Title: Chamber-specific protein levels in the human heart: left ventricle, left atrium and right atrium

Small biopsies of the left ventricle, left atrium and right atrium were collected from men undergoing minimally invasive mitral valve replacement surgery. The right ventricle could not be sampled because the surgery approaches the heart through the right atrium. These patients have mitral valve disease, which can remodel the atria, so the tissue is not from healthy hearts.

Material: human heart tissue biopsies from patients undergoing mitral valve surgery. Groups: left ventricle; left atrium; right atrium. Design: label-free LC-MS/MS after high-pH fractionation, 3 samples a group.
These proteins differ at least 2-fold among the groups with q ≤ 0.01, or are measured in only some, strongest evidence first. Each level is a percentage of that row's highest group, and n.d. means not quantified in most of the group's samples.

{"Gene name": "PLIN2", "Protein": "Perilipin-2", "left ventricle": 100, "left atrium": 2, "right atrium": "<1"}
{"Gene name": "NPPA", "Protein": "Natriuretic peptides A", "left ventricle": "<1", "left atrium": 43, "right atrium": 100}
{"Gene name": "MYL7", "Protein": "Myosin regulatory light chain 2, atrial isoform", "left ventricle": 1, "left atrium": 81, "right atrium": 100}
{"Gene name": "SMYD2", "Protein": "N-lysine methyltransferase SMYD2", "left ventricle": 100, "left atrium": "n.d.", "right atrium": 1}
{"Gene name": "EGFLAM", "Protein": "Pikachurin", "left ventricle": 100, "left atrium": 35, "right atrium": 3}
{"Gene name": "SFRP1", "Protein": "Secreted frizzled-related protein 1", "left ventricle": 3, "left atrium": 100, "right atrium": 18}
{"Gene name": "MYL4", "Protein": "Myosin light chain 4", "left ventricle": 4, "left atrium": 91, "right atrium": 100}
{"Gene name": "MYL2", "Protein": "Myosin regulatory light chain 2, ventricular/cardiac muscle isoform", "left ventricle": 100, "left atrium": 37, "right atrium": 8}
{"Gene name": "CAMK1D", "Protein": "Calcium/calmodulin-dependent protein kinase type 1D", "left ventricle": 5, "left atrium": 100, "right atrium": 62}
{"Gene name": "SPATS2L", "Protein": "SPATS2-like protein", "left ventricle": 7, "left atrium": 66, "right atrium": 100}
{"Gene name": "SYN2", "Protein": "Synapsin-2", "left ventricle": 7, "left atrium": 17, "right atrium": 100}
{"Gene name": "DGKZ", "Protein": "Diacylglycerol kinase zeta", "left ventricle": 9, "left atrium": 73, "right atrium": 100}
{"Gene name": "THBS4", "Protein": "Thrombospondin-4", "left ventricle": 74, "left atrium": 100, "right atrium": 9}
{"Gene name": "FHL2", "Protein": "Four and a half LIM domains protein 2", "left ventricle": 100, "left atrium": 10, "right atrium": 32}
{"Gene name": "DKK3", "Protein": "Dickkopf-related protein 3", "left ventricle": 10, "left atrium": 64, "right atrium": 100}
{"Gene name": "PAM", "Protein": "peptidylglycine alpha-amidating monooxygenase", "left ventricle": 12, "left atrium": 44, "right atrium": 100}
{"Gene name": "SYN1", "Protein": "Synapsin-1", "left ventricle": 12, "left atrium": 28, "right atrium": 100}
{"Gene name": "TMT1B", "Protein": "Thiol S-methyltransferase TMT1B", "left ventricle": 15, "left atrium": 100, "right atrium": 80}
{"Gene name": "NDRG4", "Protein": "Protein NDRG4", "left ventricle": 100, "left atrium": 26, "right atrium": 22}
{"Gene name": "EPB41L3", "Protein": "Band 4.1-like protein 3", "left ventricle": 24, "left atrium": 40, "right atrium": 100}
{"Gene name": "PLVAP", "Protein": "Plasmalemma vesicle-associated protein", "left ventricle": 23, "left atrium": 45, "right atrium": 100}
{"Gene name": "TMEM65", "Protein": "Transmembrane protein 65", "left ventricle": 100, "left atrium": 25, "right atrium": 25}
{"Gene name": "C7", "Protein": "Complement component C7", "left ventricle": 27, "left atrium": 82, "right atrium": 100}
{"Gene name": "GPT", "Protein": "Alanine aminotransferase 1", "left ventricle": 100, "left atrium": 38, "right atrium": 29}
{"Gene name": "PFKFB2", "Protein": "6-phosphofructo-2-kinase/fructose-2,6-bisphosphatase 2", "left ventricle": 100, "left atrium": 47, "right atrium": 30}
{"Gene name": "ACSL1", "Protein": "Long-chain-fatty-acid--CoA ligase 1", "left ventricle": 100, "left atrium": 49, "right atrium": 30}
{"Gene name": "SGCE", "Protein": "Epsilon-sarcoglycan", "left ventricle": 31, "left atrium": 100, "right atrium": 99}
{"Gene name": "LIMCH1", "Protein": "LIM and calponin homology domains-containing protein 1", "left ventricle": 100, "left atrium": 31, "right atrium": 43}
{"Gene name": "ALDH1A1", "Protein": "Aldehyde dehydrogenase 1A1", "left ventricle": 32, "left atrium": 61, "right atrium": 100}

Atrial identity shows clearly: natriuretic peptide A and the atrial myosin light chains MYL7 and MYL4 are highest in the two atria, while the ventricular regulatory light chain MYL2 and FHL2 are highest in the left ventricle. Synapsin-1 and synapsin-2 peak in the right atrium, which fits the dense autonomic innervation of that chamber. Differences between chambers may partly reflect disease-related remodeling as well as normal chamber identity.